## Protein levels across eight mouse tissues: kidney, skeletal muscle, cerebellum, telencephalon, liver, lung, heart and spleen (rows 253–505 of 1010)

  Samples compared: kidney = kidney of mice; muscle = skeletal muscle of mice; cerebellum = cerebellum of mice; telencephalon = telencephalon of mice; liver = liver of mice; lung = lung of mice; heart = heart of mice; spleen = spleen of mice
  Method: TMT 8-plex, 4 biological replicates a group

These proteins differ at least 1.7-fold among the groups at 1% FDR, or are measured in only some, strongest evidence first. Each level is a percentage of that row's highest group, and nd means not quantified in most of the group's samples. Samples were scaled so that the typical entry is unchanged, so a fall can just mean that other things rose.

gene,kidney,muscle,cerebellum,telencephalon,liver,lung,heart,spleen
Ncl,38,37,54,42,42,40,33,100
Atp1b2,22,49,100,45,22,23,24,20
Sec61b,50,44,36,28,100,46,26,71
Ldb3,38,100,26,28,37,38,88,27
Ckmt1,41,44,66,100,36,26,54,17
Tpr,40,30,55,50,38,66,25,100
Lmnb1,31,33,52,40,26,43,37,100
Ndufa2,53,51,52,44,27,24,100,34
Cox6c,52,36,24,40,36,29,100,23
Map1a,42,41,100,91,26,31,25,44
Cplx2,31,33,100,75,41,36,30,26
Glul,45,44,74,100,90,41,38,31
Ndufs1,62,45,43,49,49,45,100,29
Eef1a1,61,39,38,37,100,53,32,80
Atp1a2,32,50,100,57,38,36,37,27
Map2,21,25,55,100,20,19,18,34
Arpc1b,27,28,23,24,25,48,35,100
Cycs,65,64,42,53,43,35,100,27
Cdc37,25,29,71,42,18,23,19,100
Gdi1,34,37,90,100,32,36,40,32
Ppfia3,33,72,64,100,30,22,47,47
Cox7c,82,61,78,62,42,27,100,40
Obscn,16,100,14,5,6,8,28,8
Cat,79,39,32,35,100,40,39,38
Gprin1,22,33,77,100,19,33,23,43
Slc4a4,88,35,100,56,38,62,56,23
Atp2a2,34,100,42,43,35,34,97,33
Idh1,78,33,33,34,100,44,37,40
Stx1a,32,35,29,100,23,38,31,30
Uqcrb,35,39,37,40,31,26,100,24
Myh9,56,37,38,42,49,77,46,100
Serpina3k,47,38,26,34,51,100,79,30
Etfdh,46,32,31,32,51,30,100,29
Col3a1,16,100,19,21,15,19,14,45
Acat1,100,38,45,48,69,36,81,30
Sucla2,51,60,51,50,51,41,100,34
Mgst1,19,37,17,17,100,24,23,27
Ldhd,100,61,25,25,41,30,38,20
Ndufb11,49,100,34,36,40,17,66,26
Krt18,30,35,26,24,100,45,25,30
Idh3a,48,65,58,63,32,42,100,32
Cyb5a,63,17,19,18,100,50,25,21
Set,45,28,47,43,51,68,65,100
Cox6b1,55,52,52,49,36,26,100,30
Gprc5a,20,55,18,17,15,100,16,28
Numa1,56,22,48,33,42,56,21,100
Gatm,100,23,26,25,20,21,31,15
Nid1,47,59,32,37,26,100,80,44
Anxa2,41,45,27,28,37,100,44,64
Gpx3,100,25,24,24,34,44,40,24
Cdh16,100,24,20,26,37,39,43,27
Gpx1,77,35,27,33,100,47,39,42
Acot13,51,45,36,36,44,25,100,23
Mtco2,56,47,42,40,46,34,100,28
Lasp1,54,36,78,70,59,65,31,100
Ncam1,32,39,100,95,32,41,38,33
Lamb2,49,45,31,29,24,100,54,50
Ndufb7,24,100,30,28,31,42,32,29
Dbi,55,28,63,30,100,35,31,24
Septin6,30,19,63,100,29,42,25,58
Uqcrq,41,31,37,33,36,25,100,29
Eci1,44,45,30,41,60,42,100,35
Acadvl,59,48,30,32,56,40,100,39
Ugt1a1,31,33,23,19,100,39,34,22
C3,51,47,33,27,54,100,66,64
Cadm3,21,22,100,51,15,17,16,24
Lrp2,100,21,17,15,14,15,17,16
Ndufa7,46,49,76,62,37,31,100,39
Ighm,22,45,25,22,16,32,48,100
Atp6v1c1,31,100,58,74,24,35,20,39
Tpm3,21,100,22,29,24,29,29,29
Ndufs5,42,51,39,51,47,38,100,25
H1-4,34,36,48,27,31,53,32,100
Hmgb1,36,37,45,30,35,55,33,100
Atp5f1c,61,45,52,42,43,24,100,26
Acadm,89,40,32,31,42,36,100,37
Tinagl1,88,43,25,26,24,59,40,100
Uqcrc1,58,52,52,51,46,39,100,33
Vil1,100,24,25,20,13,22,17,27
Atp6v0a1,34,32,73,100,34,38,37,29
Dnm1,34,34,77,100,35,41,44,30
Hnrnpa0,32,32,80,46,37,37,28,100
Sod2,77,50,64,56,62,47,100,31
Aldh4a1,100,42,37,36,73,39,55,32
Aldh7a1,69,38,39,39,100,32,29,30
Cs,42,55,52,52,45,35,100,34
Thbs1,16,13,21,17,17,16,13,100
Hmgn2,23,44,46,23,18,21,24,100
Pgk1,56,100,49,60,56,39,53,37
Ywhah,37,30,100,79,35,32,33,53
Acsm1,63,47,28,34,100,43,37,32
Coro1c,52,20,100,94,92,31,27,74
Rpl13,46,36,46,47,77,40,30,100
Cntn1,34,70,80,100,27,38,28,45
Keg1,100,69,28,23,42,29,36,20
Pcp4,32,29,100,100,29,59,34,30
Ndufa13,36,38,36,38,35,42,100,26
Bgn,42,43,26,26,40,100,57,65
Dld,85,52,62,63,60,46,100,34
Hnrnpa2b1,55,38,76,57,47,46,46,100
Comt,35,31,25,25,100,30,31,23
Crmp1,31,36,75,100,36,34,38,32
U2af1/U2af1l4,22,21,61,40,17,21,12,100
Sumo2/Sumo3,34,30,77,63,27,38,55,100
Suclg2,100,37,32,30,84,44,46,28
Cdc42,54,34,70,71,38,85,38,100
Rfc1,26,17,22,30,22,21,14,100
Myh14,19,34,35,27,22,100,20,22
Gpd1,62,100,58,41,71,33,40,35
Pc,93,43,43,44,100,53,43,34
Serpina1e,44,44,31,29,43,100,75,42
Csrp1,29,25,38,33,19,44,18,100
Clic5,28,24,22,23,21,100,35,26
Crip2,28,45,28,40,28,99,100,27
Atp2b2,38,39,100,76,35,39,36,39
Lrrc59,30,39,84,61,81,40,24,100
Mep1a,100,25,14,14,18,19,18,11
Stmn1,19,20,31,100,16,21,20,32
Hspb1,29,36,33,29,22,91,100,24
Acsl1,57,58,36,42,94,44,100,34
Psme1,22,27,14,16,32,36,19,100
Tf,51,56,37,38,58,100,75,54
Mug1,50,50,33,40,74,100,70,45
Prdx1,78,65,43,36,100,39,47,52
Hpx,48,44,28,27,47,100,73,50
Arhgdia,57,44,48,64,39,77,41,100
H6pd,53,46,48,37,100,60,27,78
Fh,60,61,48,47,56,46,100,37
Cap1,42,42,44,55,50,58,33,100
Apeh,100,38,52,32,68,65,29,85
Akr1a1,100,36,36,32,49,37,40,37
Ddb1,45,55,84,56,36,40,29,100
Vdac1,84,100,81,94,45,47,92,39
Cotl1,48,35,41,36,28,36,31,100
Flna,43,37,41,40,34,60,43,100
Slc12a5,32,50,100,82,31,27,24,38
Tceal5,35,45,100,94,30,27,23,34
Cyc1,47,49,44,40,39,40,100,26
Sri,56,31,52,40,36,50,35,100
Ran/Rasl2-9,40,44,67,56,39,46,35,100
Mdh1,69,48,62,68,63,37,100,45
Pacsin1,32,61,72,100,26,32,29,42
Cox5b,73,34,37,62,48,33,100,26
Prdx2,52,37,62,57,49,100,78,74
Tagln,41,43,30,37,32,88,46,100
Vsnl1,41,48,100,91,44,40,51,31
Got2,62,64,64,67,83,40,100,33
Atp5mf,36,38,40,34,44,58,100,25
Uqcrh,58,60,53,56,41,26,100,31
Fahd1,100,25,37,30,46,23,23,29
Mat1a,29,34,28,35,100,34,34,28
Syt1,38,48,60,100,42,33,47,31
Ddx39b,36,24,56,51,40,49,33,100
Serpina1d,55,65,33,34,59,100,87,44
Ctsb,29,56,36,33,28,23,28,100
Sh3gl2,36,43,97,100,39,61,47,33
Etfb,84,53,41,37,83,49,100,42
Ndufa11,76,61,45,51,96,77,100,27
Ckap5,58,28,48,32,67,38,100,35
S100a8,59,64,28,38,68,100,90,52
Pah,69,27,38,43,100,38,38,29
Aqp4,27,55,100,47,23,31,35,41
Rcc2,35,61,43,39,25,36,29,100
Rab5c,99,27,68,69,56,41,30,100
Cryab,40,62,29,37,42,40,100,32
Aldh8a1,61,41,33,43,100,55,66,24
Cav1,28,47,28,33,22,100,43,34
Rab10,22,19,21,23,100,22,16,25
Nipsnap2,39,52,45,42,36,31,100,29
Tkfc,67,57,38,38,100,44,43,40
Ndufs7,57,49,53,48,44,34,100,41
Ndufs8,64,59,70,61,49,32,100,37
Ndufs4,63,64,51,53,46,37,100,35
Ndufs6,58,100,39,46,54,56,94,33
Scrn1,33,34,84,100,32,54,29,40
Slc25a3,79,65,100,85,51,39,100,57
Sdhb,59,47,45,40,50,39,100,35
Lamb1,37,100,28,17,13,16,28,43
Uqcrc2,62,51,53,49,45,37,100,38
Plec,37,100,57,58,37,62,51,53
Aldh9a1,100,34,48,46,93,48,37,63
Col6a1,39,72,32,26,28,68,54,100
Gcdh,66,42,28,36,100,49,60,31
Ca2,56,33,49,43,29,100,56,67
Atp6v1a,54,45,74,100,37,44,34,34
Hspa5,50,46,38,41,100,57,50,55
Tuba1a/Tuba3a,29,37,82,100,46,60,38,25
Pip4k2c,97,35,67,100,50,38,37,54
Aldoc,40,55,100,75,53,59,55,38
Ugt2b17,33,47,31,38,100,40,50,24
Q91V76,100,38,37,33,73,47,39,37
Gpm6a,31,25,100,72,33,50,36,35
Actr1a,38,54,66,64,33,100,64,83
Pdlim5,24,100,25,24,20,30,63,36
Ap2a1,60,43,59,90,100,42,32,45
Tagln2,42,63,31,32,33,80,41,100
Cd36,32,55,28,29,33,100,89,34
Hibch,45,100,38,27,45,43,57,41
Myl6,47,46,37,40,38,83,45,100
Lgals1,61,85,37,44,54,100,77,89
Gatd3,55,37,33,38,47,36,100,29
Cyp3a11/Cyp3a41a,46,43,34,36,100,49,67,26
Ybx1,38,33,29,25,42,33,27,100
Anxa5,43,42,47,37,54,100,51,68
Nudt7,18,30,28,27,100,28,26,26
Ndufa8,52,52,51,59,46,39,100,32
Ndufa5,65,67,49,49,46,56,100,33
Ephx2,71,43,41,44,100,48,60,38
Ak2,85,41,40,39,100,51,65,64
Hspd1,100,58,57,55,96,45,72,49
Capza1,30,52,37,43,21,37,40,100
Ndufb10,66,44,38,48,50,53,100,35
Sptan1,58,46,98,100,48,72,52,50
Hnrnpm,38,38,52,33,34,38,26,100
Ppib,59,32,36,39,100,67,45,67
Ca8,41,74,100,32,32,42,54,26
Ywhae,55,54,99,100,43,55,47,61
Slc3a2,66,34,100,84,35,42,29,47
Echs1,74,61,47,42,79,55,100,41
Trim28,33,46,65,58,30,31,41,100
Septin7,36,50,100,83,33,42,33,58
Trim72,36,100,34,28,34,35,87,43
Acox1,100,48,40,41,100,45,52,37
Bcap31,59,87,69,38,76,51,29,100
Suclg1,78,61,59,56,70,46,100,36
Dars1,31,43,45,29,37,43,32,100
Gpi,45,100,49,59,39,37,51,38
Srp68,52,38,48,44,61,43,26,100
Cltc,54,44,83,100,51,57,50,53
Syp,25,44,76,100,25,27,41,24
Ppp2r1a,49,60,74,100,37,51,39,55
Myo1c,24,17,13,18,21,100,33,30
Csad,59,29,40,30,100,35,21,47
Erh,31,41,43,34,25,33,34,100
Hsp90b1,58,42,50,47,100,55,40,89
Oxct1,100,52,61,64,61,61,97,40
Ndufv2,62,60,44,51,57,61,100,36
Selenbp1,63,31,24,26,76,100,44,31
Tppp3,28,39,31,33,32,100,38,22
Slc27a2,100,43,36,35,69,40,45,32
Ndufs2,50,49,38,41,44,38,100,34
Pdia3,71,44,48,51,100,82,59,91
Vcl,55,53,44,41,44,100,70,72
Khk,80,75,37,40,100,55,83,35
H2ac20/Hist2h2aa1,39,24,17,34,38,100,43,28
Mog,23,28,100,45,20,26,23,19
Glyat,100,48,34,38,95,86,73,44
Sec14l2,31,46,36,38,100,33,27,24
Got1,55,65,75,85,60,44,100,45
Acta1,49,100,34,41,42,43,48,35
Macrod1,21,100,33,25,17,19,47,20
Cbx3,22,32,34,25,23,41,23,100
Ap2s1,33,32,70,100,33,36,46,36